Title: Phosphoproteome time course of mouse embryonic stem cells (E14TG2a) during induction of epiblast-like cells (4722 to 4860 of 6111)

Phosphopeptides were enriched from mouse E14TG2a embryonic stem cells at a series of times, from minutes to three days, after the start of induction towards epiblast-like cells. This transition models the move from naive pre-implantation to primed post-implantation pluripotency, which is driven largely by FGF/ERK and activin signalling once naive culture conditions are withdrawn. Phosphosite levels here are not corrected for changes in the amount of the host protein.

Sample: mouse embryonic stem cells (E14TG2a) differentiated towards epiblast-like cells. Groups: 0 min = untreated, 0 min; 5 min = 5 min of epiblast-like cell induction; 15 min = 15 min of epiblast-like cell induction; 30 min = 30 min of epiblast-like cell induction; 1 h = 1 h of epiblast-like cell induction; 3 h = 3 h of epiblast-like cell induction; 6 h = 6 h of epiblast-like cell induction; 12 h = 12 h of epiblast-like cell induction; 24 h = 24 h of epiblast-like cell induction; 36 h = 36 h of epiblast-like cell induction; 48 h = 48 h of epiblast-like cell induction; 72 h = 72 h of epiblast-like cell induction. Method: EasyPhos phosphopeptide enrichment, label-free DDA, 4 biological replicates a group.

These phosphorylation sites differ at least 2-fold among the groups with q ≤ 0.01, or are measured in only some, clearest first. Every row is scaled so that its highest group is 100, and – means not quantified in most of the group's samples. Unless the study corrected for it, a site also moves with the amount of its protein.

gene,residue,accession,protein,0 min,5 min,15 min,30 min,1 h,3 h,6 h,12 h,24 h,36 h,48 h,72 h
Ppp4r2,S218,Q0VGB7,Serine/threonine-protein phosphatase 4 regulatory subunit 2,46,38,37,56,33,71,100,90,62,74,91,60
Arhgap35,Y1105,Q91YM2,Rho GTPase-activating protein 35,91,100,79,75,77,50,48,53,56,77,78,78
Znf609,T745,Q8BZ47,Zinc finger protein 609,47,46,41,31,28,31,34,30,63,84,74,100
Ptpn21,S374,Q62136,Tyrosine-protein phosphatase non-receptor type 21,42,42,46,–,33,38,32,38,–,–,35,100
Tle3,T334,Q08122,Transducin-like enhancer protein 3,80,54,63,26,53,91,100,63,56,57,32,63
Wiz,S1342 and/or S1347,O88286,Protein Wiz,–,77,100,61,38,–,–,–,–,27,–,–
Sall2,S222,Q9QX96,Sal-like protein 2,–,–,–,–,–,–,–,–,–,34,49,100
Senp3,S206,Q9EP97,Sentrin-specific protease 3,100,54,51,44,44,41,45,48,40,38,59,51
Smarcad1,S57,Q04692,SWI/SNF-related matrix-associated actin-dependent regulator of chromatin subfamily A containing DEAD/H box 1,45,45,38,47,46,41,50,65,74,100,71,57
Brd2,S333,Q7JJ13,Bromodomain-containing protein 2,–,35,29,–,27,53,41,52,40,48,100,88
Wdr20,S358,Q9D5R2,WD repeat-containing protein 20,100,21,10,14,16,–,–,–,–,–,45,31
Wrnip1,T116,Q91XU0,ATPase WRNIP1,–,100,83,76,–,–,–,28,–,27,42,–
Gnl2,S647,Q99LH1,Nucleolar GTP-binding protein 2,31,72,44,45,34,36,45,60,52,51,73,100
Trip12,S77,G5E870,E3 ubiquitin-protein ligase TRIP12,56,84,95,88,96,87,100,91,68,67,40,31
Zc3h4,S917,Q6ZPZ3,Zinc finger CCCH domain-containing protein 4,62,58,44,29,47,69,70,76,100,92,81,91
Spen,S1395,Q62504,Msx2-interacting protein,86,100,69,–,41,52,58,46,50,35,31,25
Sh3tc1,S420 and/or S421,F6U4F1,SH3 domain and tetratricopeptide repeats 1,71,99,100,77,81,68,62,63,56,46,24,–
Fam193a,S1437,M0QWZ1,Protein FAM193A,100,51,–,–,52,44,57,49,74,54,31,25
Aff3,S905 and/or S908,P51827,AF4/FMR2 family member 3,–,–,–,–,–,–,26,–,–,–,100,–
Map1b,S1422,P14873,Microtubule-associated protein 1B,25,36,25,29,46,51,40,63,52,78,100,59
Jpt2,T76,Q6PGH2,Jupiter microtubule associated homolog 2,67,75,100,26,43,54,83,40,61,69,68,52
Spice1,S766,Q8C804,Spindle and centriole-associated protein 1,33,72,68,72,91,87,74,78,90,100,52,40
Wapal,S313,B7ZP47,Wings apart-like protein homolog,49,54,58,38,48,56,87,63,74,100,–,48
Trpm7,S1849,Q923J1,Transient receptor potential cation channel subfamily M member 7,56,37,39,39,38,68,100,80,59,80,94,92
Mdn1,S4800,A2ANY6,Midasin,34,30,41,–,33,28,55,33,48,63,62,100
Mdc1,S157,Q5PSV9,Mediator of DNA damage checkpoint protein 1,–,100,73,52,30,–,–,–,–,–,–,–
Nav2,S1475,V9GXT3,Neuron navigator 2,–,–,–,–,–,–,–,–,64,100,69,26
Neo1,S1330 and/or S1333,P97798,Neogenin,–,34,34,50,48,55,100,73,50,40,–,–
Marf1,S65,Q8BJ34,Meiosis regulator and mRNA stability factor 1,48,100,86,71,56,32,–,–,–,–,–,–
Cic,S1064,Q924A2,Protein capicua homolog,28,100,91,86,69,67,–,–,30,–,–,81
Rpl12,S38,P35979,Large ribosomal subunit protein uL11,–,27,–,41,–,64,81,71,60,100,50,–
Srrm2,T2286,Q8BTI8,Serine/arginine repetitive matrix protein 2,56,66,91,–,49,57,65,41,74,100,66,73
Atrx,S1135,Q61687,Transcriptional regulator ATRX,–,–,27,–,33,100,92,80,35,32,34,33
Dennd2b,S30,Q924W7,DENN domain-containing protein 2B,83,41,77,68,100,73,66,76,60,66,50,38
Rif1,S1028,Q6PR54,Telomere-associated protein RIF1,28,100,61,50,–,25,–,33,36,31,41,63
Zcwpw1,S619 and/or S620,Q6IR42,Zinc finger CW-type PWWP domain protein 1,–,–,–,–,–,–,–,–,25,100,46,–
Hbp1,S380,Q8R316,HMG box-containing protein 1,–,100,92,60,–,63,33,35,29,43,–,–
Bcar3,S370,Q9QZK2,Breast cancer anti-estrogen resistance protein 3 homolog,100,35,27,42,–,54,88,98,91,70,70,51
Lima1,S599,Q9ERG0,LIM domain and actin-binding protein 1,–,100,94,47,39,–,30,–,–,–,–,–
Phldb1,S420,Q6PDH0,Pleckstrin homology-like domain family B member 1,–,–,–,–,–,–,39,100,66,50,–,–
Tbc1d31,S838,Q6NXY1,TBC1 domain family member 31,100,76,75,73,68,81,79,62,47,–,–,46
Acin1,S482,Q9JIX8,Apoptotic chromatin condensation inducer in the nucleus,100,77,73,74,68,66,63,53,46,33,47,53
Klf13,S269,Q9JJZ6,Krueppel-like factor 13,–,100,85,41,28,–,–,–,–,–,–,–
Jmjd1c,S297,Q69ZK6,Probable JmjC domain-containing histone demethylation protein 2C,–,37,26,31,42,–,73,67,88,86,95,100
Plekha7,S533,Q3UIL6,Pleckstrin homology domain-containing family A member 7,100,71,59,56,68,57,77,77,90,100,47,46
Map1b,T1962,P14873,Microtubule-associated protein 1B,49,34,38,–,47,50,51,36,62,95,100,68
Cdt1,T28 and/or S30,Q8R4E9,DNA replication factor Cdt1,95,75,58,55,44,68,54,86,91,100,41,31
Nsfl1c,S99,Q9CZ44,NSFL1 cofactor p47,–,82,100,29,–,–,–,35,–,–,39,–
Jade2,S15,Q6ZQF7,E3 ubiquitin-protein ligase Jade-2,38,–,–,–,–,30,45,55,47,46,97,100
Ctps1,S578,P70698,CTP synthase 1,80,62,58,83,61,45,32,31,34,65,100,57
Anapc1,S518 and/or S522,P53995,Anaphase-promoting complex subunit 1,–,–,–,–,–,35,66,100,46,39,31,31
Cdc23,S593,Q8BGZ4,Cell division cycle protein 23 homolog,57,65,68,26,56,58,100,74,98,97,47,73
Txlna,S515,Q6PAM1,Alpha-taxilin,41,53,42,50,68,61,42,59,87,100,80,58
Erc1,S17,Q99MI1,ELKS/Rab6-interacting/CAST family member 1,54,28,28,33,38,33,67,100,89,48,31,36
Tnrc18,T968,Q80WC3,Trinucleotide repeat-containing gene 18 protein,–,67,73,100,90,56,29,26,–,–,–,–
Cald1,S526,Q8VCQ8,Caldesmon 1,49,68,80,93,100,72,43,60,76,50,30,–
Ankle2,S759 and/or T763,Q6P1H6,Ankyrin repeat and LEM domain-containing protein 2,59,49,52,–,29,56,56,41,62,100,71,54
Kif22,S407,Q3V300,Kinesin-like protein KIF22,54,53,59,45,55,62,77,52,100,94,93,91
Leo1,S659,Q5XJE5,RNA polymerase-associated protein LEO1,84,88,100,88,70,75,86,54,43,44,39,67
Kdm3b,S799,Q6ZPY7,Lysine-specific demethylase 3B,31,100,79,42,–,–,–,–,–,–,–,–
Dennd4a,S1196,E9Q8V6,DENN domain containing 4A,–,14,14,–,21,19,–,–,31,42,43,100
Nol9,T91,Q3TZX8,Polynucleotide 5'-hydroxyl-kinase NOL9,36,51,100,69,95,64,38,38,30,36,34,41
Yeats2,S534,Q3TUF7,YEATS domain-containing protein 2,92,90,69,76,71,48,71,83,79,100,91,–
Naa10,S213 and/or S216,Q9QY36,N-alpha-acetyltransferase 10,52,48,42,45,58,42,55,57,95,100,82,75
Rlf,S521,E9Q532,Rearranged L-myc fusion sequence,82,87,85,82,100,73,70,46,53,60,72,69
Sh3bgrl2,S103,Q8BG73,SH3 domain-binding glutamic acid-rich-like protein 2,28,79,90,100,62,37,35,32,–,–,–,35
Gigyf2,S161,Q6Y7W8,GRB10-interacting GYF protein 2,48,100,70,45,–,19,–,–,32,47,–,15
Tcof1,S538,O08784,Treacle protein,–,–,–,–,–,–,–,–,17,19,69,100
Ostm1,S329,Q8BGT0,Osteopetrosis-associated transmembrane protein 1,100,52,32,21,14,–,–,–,–,–,25,15
Pimreg,S191,Q8BFY7,Protein PIMREG,69,67,–,–,–,–,30,88,49,48,67,100
Washc2,S1169,Q6PGL7,WASH complex subunit 2,100,62,49,58,53,79,64,75,37,32,37,38
Arhgef11,S245,E9Q0A3,Rho guanine nucleotide exchange factor 11,44,43,50,100,88,73,69,69,95,33,45,49
Cdr2,S310,P97817,Cerebellar degeneration-related protein 2,47,42,33,35,41,42,32,40,70,74,100,86
Raver1,S6,Q9CW46,Ribonucleoprotein PTB-binding 1,–,7,–,23,20,–,46,100,41,18,47,21
Sall1,S940,Q9ER74,Sal-like protein 1,–,31,36,36,–,33,55,61,54,97,100,32
Slain2,S392,Q8CI08,SLAIN motif-containing protein 2,100,57,40,27,46,47,64,96,74,–,38,–
Nhsl3,S610,A2A7S8,NHS-like protein 3,60,93,90,100,60,–,–,–,46,33,–,–
Dzip3,S1105,Q7TPV2,E3 ubiquitin-protein ligase DZIP3,36,47,42,30,50,60,49,45,51,60,100,97
Gabrq,T124,Q9JLF1,Gamma-aminobutyric acid receptor subunit theta,58,78,–,100,–,–,28,27,33,64,41,55
Mapre2,S9,Q8R001,Microtubule-associated protein RP/EB family member 2,38,46,44,73,69,100,32,39,86,–,94,84
Arhgap32,S892,Q811P8,Rho GTPase-activating protein 32,57,47,–,43,53,45,59,100,91,67,–,28
Atf2,S118,P16951,Cyclic AMP-dependent transcription factor ATF-2,70,100,79,–,39,–,–,–,34,–,–,54
Wiz,S1368,O88286,Protein Wiz,40,48,41,48,32,44,64,47,64,100,96,65
Zfp36l2,S416,P23949,mRNA decay activator protein ZFP36L2,43,29,26,28,30,42,49,29,49,75,75,100
Arhgef11,S251 and/or S255,E9Q0A3,Rho guanine nucleotide exchange factor 11,94,100,77,70,76,69,72,60,78,43,45,39
Setx,S852,A2AKX3,Probable helicase senataxin,44,72,58,53,40,55,49,100,72,88,40,25
Bltp1,S1355,A2AAE1,Bridge-like lipid transfer protein family member 1,71,82,88,72,100,57,–,47,62,28,–,34
Pak4,S257,Q8BTW9,Serine/threonine-protein kinase PAK 4,86,100,72,45,49,53,53,36,51,64,51,63
Atxn2l,T505,Q7TQH0,Ataxin-2-like protein,26,56,57,74,100,86,71,32,47,77,61,44
Mapk7,S721 and/or T723,Q9WVS8,Mitogen-activated protein kinase 7,–,100,–,–,–,–,–,–,–,–,–,29
Pwwp4a,S261,Q52KH6,PWWP domain containing 4A,29,28,37,–,–,–,40,44,46,100,35,–
Rasal2,S905,E9PW37,RAS protein activator like 2,–,–,–,–,–,32,70,79,100,100,92,60
Zbtb44,S159,Q8R0A2,Zinc finger and BTB domain-containing protein 44,83,76,83,87,100,100,86,100,58,29,–,–
Rps6kc1,S787 and/or S790,Q8BLK9,Ribosomal protein S6 kinase delta-1,92,100,57,52,57,44,63,38,31,45,41,83
Klc4,S565,Q9DBS5,Kinesin light chain 4,62,34,–,59,58,74,81,100,84,85,97,72
Dennd1b,S632 and/or S633,Q3U1T9,DENN domain-containing protein 1B,43,80,46,77,100,30,30,29,32,46,26,38
Larp7,S256,Q05CL8,La-related protein 7,50,81,80,100,99,99,91,85,64,83,95,70
Mllt10,S370,O54826,Protein AF-10,67,100,99,–,89,–,–,49,47,–,26,42
Grk2,S670,Q99MK8,Beta-adrenergic receptor kinase 1,62,83,76,93,100,61,49,38,57,66,59,59
Tpx2,T113,A2APB8,Targeting protein for Xklp2,33,43,58,28,51,72,100,61,89,95,61,72
Dennd1b,S560,Q3U1T9,DENN domain-containing protein 1B,59,68,63,46,28,48,91,100,65,54,48,83
Rif1,S1543,Q6PR54,Telomere-associated protein RIF1,47,–,26,–,36,–,62,100,8,24,25,26
Hmgxb4,S485,Q80Y32,High mobility group protein 2-like 1,45,84,88,78,50,41,50,59,68,100,73,54
Incenp,T388,Q9WU62,Inner centromere protein,89,44,–,33,–,–,58,51,75,100,72,56
Usp4,S680,P35123,Ubiquitin carboxyl-terminal hydrolase 4,100,48,47,44,60,63,48,50,48,26,36,35
Zscan4c,T241,Q80VJ6,Zinc finger and SCAN domain containing protein 4C,31,44,62,86,100,29,20,16,8,13,–,–
Nup153,T610,E9Q3G8,Nuclear pore complex protein Nup153,42,68,56,35,46,44,60,39,72,100,57,51
Cblb,S529,Q3TTA7,E3 ubiquitin-protein ligase CBL-B,72,32,37,–,30,51,85,100,91,73,63,61
Rfx7,S1177,F8VPJ6,DNA-binding protein RFX7,97,90,74,78,77,73,62,77,99,100,61,40
Pum1,S229,Q80U78,Pumilio homolog 1,28,47,41,32,63,78,92,90,71,100,54,47
Spag5,S12,Q7TME2,Sperm-associated antigen 5,87,68,67,27,79,79,80,54,100,98,62,66
Eif5b,T287,Q05D44,Eukaryotic translation initiation factor 5B,100,–,–,–,–,28,63,65,46,45,54,51
Akt1s1,S184,Q9D1F4,Proline-rich AKT1 substrate 1,–,47,26,61,51,100,71,73,59,87,66,48
Akap12,S551,Q9WTQ5,A-kinase anchor protein 12,46,42,37,60,54,44,64,83,67,58,86,100
Smarcad1,S298,Q04692,SWI/SNF-related matrix-associated actin-dependent regulator of chromatin subfamily A containing DEAD/H box 1,35,48,49,50,41,43,43,66,79,74,100,51
Ndrg3,S331,Q9QYF9,Protein NDRG3,95,79,97,100,64,35,43,45,38,58,40,40
Cenpc,T677,P49452,Centromere protein C,–,57,–,55,51,53,57,34,64,100,79,69
Nom1,S256,Q3UFM5,Nucleolar MIF4G domain-containing protein 1,33,–,36,73,51,46,70,78,53,100,76,47
Suz12,S543,Q80U70,Polycomb protein Suz12,100,83,73,63,51,46,84,78,57,40,51,30
Casp7,S17,P97864,Caspase-7,26,48,46,58,62,56,100,58,31,–,22,–
Huwe1,T2366,Q7TMY8,E3 ubiquitin-protein ligase HUWE1,31,52,59,31,31,61,76,100,82,75,54,92
Specc1,S360,Q5SXY1,Cytospin-B,34,42,33,39,48,49,81,100,87,87,61,42
Rapgef1,S233,Q91ZZ2,CRK SH3-binding GNRP,56,67,81,88,100,63,38,38,39,56,39,–
Prr14l,S1053,E9Q7C4,Proline rich 14-like,–,74,96,100,–,45,–,–,30,–,–,–
Zswim3,S445 and/or T446,Q8CFL8,Zinc finger SWIM domain-containing protein 3,–,80,97,100,74,37,–,–,–,–,–,–
Ttc7b,S681,E9Q6P5,Tetratricopeptide repeat protein 7B,57,35,28,39,46,61,74,100,48,38,33,32
Sp2,S394,Q9D2H6,Transcription factor Sp2,–,98,100,–,71,61,46,63,62,41,–,46
Apc,S985,Q61315,Adenomatous polyposis coli protein,42,26,48,37,58,61,100,96,70,69,47,93
Srrm2,S1497,Q8BTI8,Serine/arginine repetitive matrix protein 2,64,76,83,100,99,94,78,69,56,73,39,34
Dnttip2,S300,Q8R2M2,Deoxynucleotidyltransferase terminal-interacting protein 2,61,67,67,66,63,46,38,41,53,49,100,88
Resf1,S1482,Q5DTW7,Retroelement silencing factor 1,100,76,79,83,71,59,56,46,58,55,36,38
Fam117a,S207,Q7TNF9,Protein FAM117A,89,100,78,86,81,63,51,71,64,58,61,40
Bora,T183,Q8BS90,Protein aurora borealis,52,–,37,60,88,64,76,67,97,100,61,–
Znf692,S3,Q3U381,Zinc finger protein 692,65,39,45,42,–,42,46,39,52,64,–,100
Prrc2b,S417,Q7TPM1,Protein PRRC2B,100,39,24,27,33,57,77,–,–,40,–,–
Shroom2,S318,A2ALU4,Protein Shroom2,–,–,–,–,–,–,26,–,–,36,63,100
L1td1,S409,Q587J6,LINE-1 type transposase domain-containing protein 1,32,45,43,63,53,38,37,59,90,75,97,100
Rnf168,S262,Q80XJ2,E3 ubiquitin-protein ligase RNF168,56,41,40,41,42,67,62,76,85,100,69,59
Pkn2,T121,Q8BWW9,Serine/threonine-protein kinase N2,–,83,–,100,–,–,–,–,27,48,49,–